## Proteome of rat PC12 cells lacking VAMP7 or ATG5 compared with wild-type cells

PC12 is a rat adrenal pheochromocytoma line widely used as a model of neuronal cells because it can extend neurites. Whole-cell lysates were compared across wild-type cells, cells with a knockout of VAMP7, a SNARE protein involved in both autophagy and exocytosis during neurite growth, and cells with a knockout of ATG5, a core autophagy gene needed to lipidate LC3 and form autophagosomes. The study links VAMP7-dependent secretion of autophagy-related material to axonal growth.

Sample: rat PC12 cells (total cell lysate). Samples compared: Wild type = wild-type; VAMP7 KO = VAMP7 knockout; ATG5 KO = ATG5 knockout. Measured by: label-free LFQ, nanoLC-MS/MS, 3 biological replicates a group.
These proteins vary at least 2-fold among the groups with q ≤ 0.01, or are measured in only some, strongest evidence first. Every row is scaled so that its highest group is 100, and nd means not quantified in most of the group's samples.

Sequestosome-1 (Sqstm1): Wild type = 2, VAMP7 KO = 2, ATG5 KO = 100; Gamma-aminobutyric acid receptor-associated protein-like 2 (Gabarapl2): Wild type = 4, VAMP7 KO = 9, ATG5 KO = 100; Phosducin-like protein (Pdcl): Wild type = 4, VAMP7 KO = 100, ATG5 KO = 95; Calcium-binding and coiled-coil domain-containing protein 1 (Calcoco1): Wild type = 3, VAMP7 KO = 17, ATG5 KO = 100; Interferon-induced GTP-binding protein Mx3 (Mx3): Wild type = nd, VAMP7 KO = 11, ATG5 KO = 100; Annexin A1 (Anxa1): Wild type = nd, VAMP7 KO = 100, ATG5 KO = 4; A-kinase anchor protein 13 (Akap13): Wild type = 4, VAMP7 KO = 100, ATG5 KO = 33; Testin (Tes): Wild type = 7, VAMP7 KO = 100, ATG5 KO = 36; Guanylate-binding protein 2 (Gbp2): Wild type = 14, VAMP7 KO = 100, ATG5 KO = 61; Protein NDRG1 (Ndrg1): Wild type = 4, VAMP7 KO = 100, ATG5 KO = 5; Vesicle-associated membrane protein-associated protein A (Vapa): Wild type = 7, VAMP7 KO = nd, ATG5 KO = 100; 1-phosphatidylinositol 4,5-bisphosphate phosphodiesterase beta-4 (Plcb4): Wild type = 25, VAMP7 KO = 100, ATG5 KO = 10; Macrophage-capping protein (Capg): Wild type = 37, VAMP7 KO = 100, ATG5 KO = 9; Glutathione S-transferase Mu 1 (Gstm1): Wild type = 100, VAMP7 KO = 24, ATG5 KO = 53; tRNA methyltransferase 10 homolog A (Trmt10a): Wild type = 26, VAMP7 KO = 100, ATG5 KO = 6; cAMP-dependent protein kinase type I-beta regulatory subunit (Prkar1b): Wild type = nd, VAMP7 KO = 11, ATG5 KO = 100; Uncharacterized protein C11orf96 homolog (Ag2): Wild type = 15, VAMP7 KO = 100, ATG5 KO = 48; Brain acid soluble protein 1 (Basp1): Wild type = 10, VAMP7 KO = 100, ATG5 KO = 21; General transcription factor II-I (Gtf2i): Wild type = 100, VAMP7 KO = 15, ATG5 KO = 10; Adenosine deaminase (Ada): Wild type = 37, VAMP7 KO = 100, ATG5 KO = 22; Microtubule-associated protein 1 light chain 3 beta (Map1lc3b): Wild type = 22, VAMP7 KO = 42, ATG5 KO = 100; Reticulon-1 (Rtn1): Wild type = 13, VAMP7 KO = 100, ATG5 KO = 80; Small G protein signaling modulator 3 (Sgsm3): Wild type = 90, VAMP7 KO = 17, ATG5 KO = 100; Src kinase-associated phosphoprotein 2 (Skap2): Wild type = 39, VAMP7 KO = 100, ATG5 KO = 14; Neurofilament light polypeptide (Nefl): Wild type = 11, VAMP7 KO = 48, ATG5 KO = 100.
Interferon-induced GTP-binding protein Mx2 (Mx2): Wild type = nd, VAMP7 KO = 14, ATG5 KO = 100; Rho family-interacting cell polarization regulator 2 (Ripor2): Wild type = 57, VAMP7 KO = 15, ATG5 KO = 100; Iron-responsive element-binding protein 2 (Ireb2): Wild type = 18, VAMP7 KO = 23, ATG5 KO = 100; Glutathione S-transferase alpha-4 (Gsta4): Wild type = 42, VAMP7 KO = 30, ATG5 KO = 100; Microtubule-associated protein 2 (Map2): Wild type = 26, VAMP7 KO = 100, ATG5 KO = 10; Serine/threonine-protein kinase PAK 1 (Pak1): Wild type = 17, VAMP7 KO = 100, ATG5 KO = 69; Myeloid-associated differentiation marker (Myadm): Wild type = 17, VAMP7 KO = 100, ATG5 KO = 17; Voltage-gated potassium channel subunit beta-2 (Kcnab2): Wild type = 19, VAMP7 KO = 18, ATG5 KO = 100; Dihydropyrimidine dehydrogenase [NADP(+)] (Dpyd): Wild type = 14, VAMP7 KO = 100, ATG5 KO = nd; Fatty acid-binding protein, heart (Fabp3): Wild type = 100, VAMP7 KO = 11, ATG5 KO = 23; NAD(P)H dehydrogenase [quinone] 1 (Nqo1): Wild type = 25, VAMP7 KO = 35, ATG5 KO = 100; DENN domain-containing protein 5A (Dennd5a): Wild type = 45, VAMP7 KO = 100, ATG5 KO = 18; Calmodulin-regulated spectrin-associated protein 1 (Camsap1): Wild type = 13, VAMP7 KO = 71, ATG5 KO = 100; GTP-binding protein REM 2 (Rem2): Wild type = 41, VAMP7 KO = 26, ATG5 KO = 100; Kinesin light chain 3 (Klc3): Wild type = 12, VAMP7 KO = 45, ATG5 KO = 100; Glutathione peroxidase 1 (Gpx1): Wild type = 46, VAMP7 KO = 100, ATG5 KO = 31; PEX5-related protein (Pex5l): Wild type = 16, VAMP7 KO = 19, ATG5 KO = 100; MIT domain-containing protein 1 (Mitd1): Wild type = 33, VAMP7 KO = 27, ATG5 KO = 100; Sulfotransferase 4A1 (Sult4a1): Wild type = 28, VAMP7 KO = 100, ATG5 KO = 26; PDZ and LIM domain protein 1 (Pdlim1): Wild type = 30, VAMP7 KO = 100, ATG5 KO = 47; cAMP-dependent protein kinase type I-alpha regulatory subunit (Prkar1a): Wild type = 32, VAMP7 KO = 35, ATG5 KO = 100; Interferon-induced, double-stranded RNA-activated protein kinase (Eif2ak2): Wild type = 35, VAMP7 KO = 43, ATG5 KO = 100; Guanylate cyclase soluble subunit alpha-1 (Gucy1a1): Wild type = 31, VAMP7 KO = 100, ATG5 KO = 53; Calponin-3 (Cnn3): Wild type = 27, VAMP7 KO = 100, ATG5 KO = 39; C-Jun-amino-terminal kinase-interacting protein 3 (Mapk8ip3): Wild type = 53, VAMP7 KO = 100, ATG5 KO = 27.
Next to BRCA1 gene 1 protein (Nbr1): Wild type = nd, VAMP7 KO = 27, ATG5 KO = 100; Tubulin-specific chaperone E (Tbce): Wild type = 28, VAMP7 KO = 30, ATG5 KO = 100; Adenosine kinase (Adk): Wild type = 56, VAMP7 KO = 100, ATG5 KO = 37; Neurofilament medium polypeptide (Nefm): Wild type = 20, VAMP7 KO = 39, ATG5 KO = 100; Golgin subfamily A member 4 (Golga4): Wild type = 100, VAMP7 KO = 79, ATG5 KO = 18; Glutathione S-transferase P (Gstp1): Wild type = 90, VAMP7 KO = 37, ATG5 KO = 100; Carboxypeptidase Z (Cpz): Wild type = 20, VAMP7 KO = 100, ATG5 KO = 29; Triple functional domain protein (Trio): Wild type = 21, VAMP7 KO = 100, ATG5 KO = 60; Beta-enolase (Eno3): Wild type = 47, VAMP7 KO = 100, ATG5 KO = 23; Unconventional myosin-Ic (Myo1c): Wild type = 23, VAMP7 KO = 100, ATG5 KO = 99; Glucose-6-phosphate 1-dehydrogenase (G6pdx): Wild type = 46, VAMP7 KO = 41, ATG5 KO = 100; KH domain-containing RNA-binding protein QKI (Qki): Wild type = 56, VAMP7 KO = 100, ATG5 KO = 35; NF-kappa-B essential modulator (Ikbkg): Wild type = 28, VAMP7 KO = 26, ATG5 KO = 100; Alpha-actinin-1 (Actn1): Wild type = 41, VAMP7 KO = 40, ATG5 KO = 100; Paxillin (Pxn): Wild type = 30, VAMP7 KO = 100, ATG5 KO = 33; Cation-dependent mannose-6-phosphate receptor (M6pr): Wild type = 43, VAMP7 KO = 100, ATG5 KO = 21; Egl nine homolog 1 (Egln1): Wild type = 80, VAMP7 KO = 100, ATG5 KO = 28; Na(+)/H(+) exchange regulatory cofactor NHE-RF1 (Nherf1): Wild type = 81, VAMP7 KO = 100, ATG5 KO = 38; Coiled-coil and C2 domain-containing protein 1B (Cc2d1b): Wild type = 28, VAMP7 KO = 36, ATG5 KO = 100; Protein PRRC1 (Prrc1): Wild type = 81, VAMP7 KO = 34, ATG5 KO = 100; Drebrin (Dbn1): Wild type = 28, VAMP7 KO = 100, ATG5 KO = 63; Protein S100-A5 (S100a5): Wild type = 28, VAMP7 KO = 100, ATG5 KO = nd; Myotrophin (Mtpn): Wild type = 35, VAMP7 KO = 100, ATG5 KO = 24; Mid1-interacting protein 1 (Mid1ip1): Wild type = nd, VAMP7 KO = 20, ATG5 KO = 100; Unconventional myosin-Va (Myo5a): Wild type = 86, VAMP7 KO = 34, ATG5 KO = 100.
Moesin (Msn): Wild type = 73, VAMP7 KO = 100, ATG5 KO = 45; Glutamine synthetase (Glul): Wild type = 52, VAMP7 KO = 100, ATG5 KO = 31; Alpha-parvin (Parva): Wild type = 46, VAMP7 KO = 100, ATG5 KO = 39; Phosphoribosyl pyrophosphate synthase-associated protein 1 (Prpsap1): Wild type = 46, VAMP7 KO = 70, ATG5 KO = 100; Glutamate--cysteine ligase catalytic subunit (Gclc): Wild type = 45, VAMP7 KO = 47, ATG5 KO = 100; Enhancer of mRNA-decapping protein 4 (Edc4): Wild type = 100, VAMP7 KO = 51, ATG5 KO = 28; NADP-dependent malic enzyme (Me1): Wild type = 49, VAMP7 KO = 49, ATG5 KO = 100; Small ubiquitin-related modifier 1 (Sumo1): Wild type = 100, VAMP7 KO = 92, ATG5 KO = 37; Citrate synthase, mitochondrial (Cs): Wild type = 30, VAMP7 KO = nd, ATG5 KO = 100; Chloride intracellular channel protein 4 (Clic4): Wild type = 62, VAMP7 KO = 100, ATG5 KO = 40; Proteasome subunit beta type-10 (Psmb10): Wild type = 43, VAMP7 KO = 76, ATG5 KO = 100; Gelsolin (Gsn): Wild type = 47, VAMP7 KO = 100, ATG5 KO = 66; Endophilin-A1 (Sh3gl2): Wild type = 44, VAMP7 KO = 100, ATG5 KO = 73; Protein CMSS1 (Cmss1): Wild type = 55, VAMP7 KO = 100, ATG5 KO = 31; Pachytene checkpoint protein 2 homolog (Trip13): Wild type = 39, VAMP7 KO = 37, ATG5 KO = 100; 6-phosphogluconate dehydrogenase, decarboxylating (Pgd): Wild type = 50, VAMP7 KO = 50, ATG5 KO = 100; PDZ and LIM domain protein 2 (Pdlim2): Wild type = 36, VAMP7 KO = 100, ATG5 KO = 32; ATP-dependent (S)-NAD(P)H-hydrate dehydratase (Naxd): Wild type = 59, VAMP7 KO = 35, ATG5 KO = 100; Ezrin (Ezr): Wild type = 81, VAMP7 KO = 100, ATG5 KO = 43; Creatine kinase B-type (Ckb): Wild type = 57, VAMP7 KO = 43, ATG5 KO = 100; Filamin-C (Flnc): Wild type = 56, VAMP7 KO = 100, ATG5 KO = 44; Small ubiquitin-related modifier 2 (Sumo2): Wild type = 100, VAMP7 KO = 93, ATG5 KO = 44; Elongator complex protein 6 (Elp6): Wild type = 27, VAMP7 KO = 34, ATG5 KO = 100; Cysteine-rich protein 2 (Crip2): Wild type = 36, VAMP7 KO = 100, ATG5 KO = 58; Death-associated protein kinase 3 (Dapk3): Wild type = nd, VAMP7 KO = 100, ATG5 KO = 39.
Tubulin beta-3 chain (Tubb3): Wild type = 48, VAMP7 KO = 67, ATG5 KO = 100; Bcl-2-like protein 1 (Bcl2l1): Wild type = 35, VAMP7 KO = 100, ATG5 KO = nd; CTP synthase 2 (Ctps2): Wild type = 48, VAMP7 KO = 57, ATG5 KO = 100; Synaptosomal-associated protein 25 (Snap25): Wild type = 100, VAMP7 KO = 31, ATG5 KO = 47; Microtubule-associated serine/threonine-protein kinase 1 (Mast1): Wild type = 72, VAMP7 KO = 100, ATG5 KO = 39; Proteasome activator complex subunit 2 (Psme2): Wild type = 48, VAMP7 KO = 73, ATG5 KO = 100; Cytosolic acyl coenzyme A thioester hydrolase (Acot7): Wild type = 43, VAMP7 KO = 45, ATG5 KO = 100; T-complex protein 11-like protein 2 (Tcp11l2): Wild type = 56, VAMP7 KO = 100, ATG5 KO = 38; Inositol polyphosphate 5-phosphatase OCRL (Ocrl): Wild type = 75, VAMP7 KO = 38, ATG5 KO = 100; Hexokinase-1 (Hk1): Wild type = 100, VAMP7 KO = 54, ATG5 KO = 44; Thioredoxin-interacting protein (Txnip): Wild type = 100, VAMP7 KO = 38, ATG5 KO = 43; Prostaglandin reductase 1 (Ptgr1): Wild type = 100, VAMP7 KO = 50, ATG5 KO = 74; Serine/threonine-protein kinase Nek7 (Nek7): Wild type = 45, VAMP7 KO = 100, ATG5 KO = 36; N-acylglucosamine 2-epimerase (Renbp): Wild type = 100, VAMP7 KO = 42, ATG5 KO = 67; Galectin-3-binding protein (Lgals3bp): Wild type = 29, VAMP7 KO = 31, ATG5 KO = 100; Putative hydrolase DDAH2 (Ddah2): Wild type = 50, VAMP7 KO = 100, ATG5 KO = 77; Fatty acid-binding protein 5 (Fabp5): Wild type = 100, VAMP7 KO = 48, ATG5 KO = 77; Microtubule-associated protein 6 (Map6): Wild type = 52, VAMP7 KO = 100, ATG5 KO = 47; Clathrin coat assembly protein AP180 (Snap91): Wild type = 91, VAMP7 KO = 100, ATG5 KO = 49; Activating signal cointegrator 1 complex subunit 3 (Ascc3): Wild type = 56, VAMP7 KO = 49, ATG5 KO = 100; Heat shock 70 kDa protein 13 (Hspa13): Wild type = 100, VAMP7 KO = nd, ATG5 KO = 36; D-dopachrome decarboxylase (Ddt): Wild type = 95, VAMP7 KO = 47, ATG5 KO = 100; Spectrin alpha chain, non-erythrocytic 1 (Sptan1): Wild type = 64, VAMP7 KO = 100, ATG5 KO = 48; Guanylate cyclase soluble subunit beta-1 (Gucy1b1): Wild type = 44, VAMP7 KO = 100, ATG5 KO = 57; E3 ubiquitin-protein ligase RNF123 (Rnf123): Wild type = 44, VAMP7 KO = 48, ATG5 KO = 100.
Nucleoside diphosphate kinase A (Nme1): Wild type = 45, VAMP7 KO = 43, ATG5 KO = 100; Glycogen phosphorylase, liver form (Pygl): Wild type = 45, VAMP7 KO = 100, ATG5 KO = 89; Homeobox protein Hox-C8 (Hoxc8/Hoxb8): Wild type = 46, VAMP7 KO = 100, ATG5 KO = 38; Leukocyte elastase inhibitor A (Serpinb1a): Wild type = 31, VAMP7 KO = 64, ATG5 KO = 100; Alpha-1-macroglobulin (A1m): Wild type = 38, VAMP7 KO = 38, ATG5 KO = 100; Tyrosine-protein phosphatase non-receptor type 9 (Ptpn9): Wild type = 56, VAMP7 KO = 46, ATG5 KO = 100; 2',5'-phosphodiesterase 12 (Pde12): Wild type = 78, VAMP7 KO = 39, ATG5 KO = 100; Decreased expression in renal and prostate cancer protein (Derpc): Wild type = 92, VAMP7 KO = 100, ATG5 KO = 37; Scaffold protein ILK (Ilk): Wild type = 57, VAMP7 KO = 100, ATG5 KO = 50; Methyltransferase-like 26 (Mettl26): Wild type = 62, VAMP7 KO = 100, ATG5 KO = 38; PEST proteolytic signal-containing nuclear protein (Pcnp): Wild type = 70, VAMP7 KO = 100, ATG5 KO = 46; Serine/threonine-protein kinase D2 (Prkd2): Wild type = 44, VAMP7 KO = 76, ATG5 KO = 100; Platelet-activating factor acetylhydrolase 2, cytoplasmic (Pafah2): Wild type = 33, VAMP7 KO = 60, ATG5 KO = 100; Heart- and neural crest derivatives-expressed protein 2 (Hand2): Wild type = 100, VAMP7 KO = 89, ATG5 KO = 38; PX domain-containing protein kinase-like protein (Pxk): Wild type = 92, VAMP7 KO = 100, ATG5 KO = 41; Chondroitin sulfate proteoglycan 4 (Cspg4): Wild type = nd, VAMP7 KO = 41, ATG5 KO = 100; Adaptin ear-binding coat-associated protein 2 (Necap2): Wild type = 44, VAMP7 KO = 100, ATG5 KO = 46; Microtubule-associated protein RP/EB family member 2 (Mapre2): Wild type = 61, VAMP7 KO = 100, ATG5 KO = 50; Islet cell autoantigen 1 (Ica1): Wild type = 94, VAMP7 KO = 100, ATG5 KO = 46; RAC-beta serine/threonine-protein kinase (Akt2): Wild type = 100, VAMP7 KO = 42, ATG5 KO = 81; Intraflagellar transport protein 81 homolog (Ift81): Wild type = 41, VAMP7 KO = 98, ATG5 KO = 100; Glycogen synthase kinase-3 beta (Gsk3b): Wild type = 49, VAMP7 KO = 75, ATG5 KO = 100; Ubiquitin-associated domain-containing protein 1 (Ubac1): Wild type = 43, VAMP7 KO = 54, ATG5 KO = 100; Leucyl-cystinyl aminopeptidase (Lnpep): Wild type = 64, VAMP7 KO = 100, ATG5 KO = 43; Kinesin heavy chain isoform 5A (Kif5a): Wild type = 100, VAMP7 KO = 71, ATG5 KO = 45.
Heat shock protein beta-1 (Hspb1): Wild type = 47, VAMP7 KO = 100, ATG5 KO = 77; Deaminated glutathione amidase (Nit1): Wild type = 49, VAMP7 KO = 46, ATG5 KO = 100; Astrocytic phosphoprotein PEA-15 (Pea15): Wild type = 35, VAMP7 KO = 100, ATG5 KO = 36; Hippocalcin-like protein 1 (Hpcal1): Wild type = 39, VAMP7 KO = 100, ATG5 KO = 66; Methylosome protein WDR77 (Wdr77): Wild type = 60, VAMP7 KO = 44, ATG5 KO = 100; Formin-binding protein 1-like (Fnbp1l): Wild type = 47, VAMP7 KO = 100, ATG5 KO = 72; Transcription factor Sp1 (Sp1): Wild type = 100, VAMP7 KO = 41, ATG5 KO = 74; Amyloid-beta A4 precursor protein-binding family A member 1 (Apba1): Wild type = 100, VAMP7 KO = 48, ATG5 KO = 91; Dual serine/threonine and tyrosine protein kinase (Dstyk): Wild type = 49, VAMP7 KO = 53, ATG5 KO = 100; Junction plakoglobin (Jup): Wild type = 41, VAMP7 KO = 94, ATG5 KO = 100; L-xylulose reductase (Dcxr): Wild type = 100, VAMP7 KO = 41, ATG5 KO = nd; Catalase (Cat): Wild type = 45, VAMP7 KO = 91, ATG5 KO = 100; Diphosphoinositol polyphosphate phosphohydrolase 2 (Nudt4): Wild type = 100, VAMP7 KO = nd, ATG5 KO = 47; 5'-AMP-activated protein kinase subunit beta-1 (Prkab1): Wild type = 51, VAMP7 KO = 47, ATG5 KO = 100; Conserved oligomeric Golgi complex subunit 7 (Cog7): Wild type = 65, VAMP7 KO = 49, ATG5 KO = 100; Kinesin heavy chain isoform 5C (Kif5c): Wild type = 100, VAMP7 KO = 43, ATG5 KO = 74; Sister chromatid cohesion protein PDS5 homolog A (Pds5a): Wild type = 100, VAMP7 KO = 43, ATG5 KO = 49; Dynamin-3 (Dnm3): Wild type = 47, VAMP7 KO = 100, ATG5 KO = 68; Zinc finger Ran-binding domain-containing protein 2 (Zranb2): Wild type = 95, VAMP7 KO = 100, ATG5 KO = 49; 2',3'-cyclic-nucleotide 3'-phosphodiesterase (Cnp): Wild type = 60, VAMP7 KO = 100, ATG5 KO = 44; AP2-associated protein kinase 1 (Aak1): Wild type = 61, VAMP7 KO = 50, ATG5 KO = 100; Galactose mutarotase (Galm): Wild type = 100, VAMP7 KO = 67, ATG5 KO = 42; Protein UXT (Uxt): Wild type = 49, VAMP7 KO = 53, ATG5 KO = 100; DCN1-like protein 5 (Dcun1d5): Wild type = 56, VAMP7 KO = 49, ATG5 KO = 100; Small ubiquitin-related modifier 3 (Sumo3): Wild type = 100, VAMP7 KO = 76, ATG5 KO = 48.
Transcriptional regulator protein Pur-beta (Purb): Wild type = 100, VAMP7 KO = 69, ATG5 KO = 48; Peflin (Pef1): Wild type = 100, VAMP7 KO = 99, ATG5 KO = 45; NEDD8-conjugating enzyme UBE2F (Ube2f): Wild type = 94, VAMP7 KO = 100, ATG5 KO = 47; Proteasome activator complex subunit 1 (Psme1): Wild type = 49, VAMP7 KO = 76, ATG5 KO = 100; Gamma-aminobutyric acid receptor-associated protein (Gabarap): Wild type = nd, VAMP7 KO = 46, ATG5 KO = 100; Transcription intermediary factor 1-beta (Trim28): Wild type = 100, VAMP7 KO = 50, ATG5 KO = 71; Conserved oligomeric Golgi complex subunit 6 (Cog6): Wild type = 100, VAMP7 KO = 48, ATG5 KO = 100; FACT complex subunit SSRP1 (Ssrp1): Wild type = 100, VAMP7 KO = 50, ATG5 KO = 73; Heat shock 70 kDa protein 14 (Hspa14): Wild type = 88, VAMP7 KO = 49, ATG5 KO = 100; DNA polymerase delta subunit 2 (Pold2): Wild type = 100, VAMP7 KO = 69, ATG5 KO = 47; Small COPII coat GTPase SAR1B (Sar1b): Wild type = 49, VAMP7 KO = 63, ATG5 KO = 100; A-kinase anchor protein 6 (Akap6): Wild type = 52, VAMP7 KO = 46, ATG5 KO = 100; Protein arginine N-methyltransferase 3 (Prmt3): Wild type = 78, VAMP7 KO = 49, ATG5 KO = 100; PDZ and LIM domain protein 7 (Pdlim7): Wild type = 50, VAMP7 KO = 100, ATG5 KO = 67.

The autophagy receptors sequestosome-1 (p62) and CALCOCO1 and the LC3/GABARAP-family protein GABARAPL2 are all highest in ATG5-knockout cells, consistent with their normal turnover by autophagy being blocked. Interferon-induced GTPases Mx2 and Mx3 also peak in the ATG5 knockout and are not detected in wild-type cells, while annexin A1, NDRG1 and macrophage-capping protein peak in the VAMP7 knockout; such changes without an obvious link to the deleted gene may reflect differences between the individual knockout clones. Histones appear lower in VAMP7-knockout lysates. The total proteome came from two biological replicates, each run three times, so the replicates per group are partly technical repeats.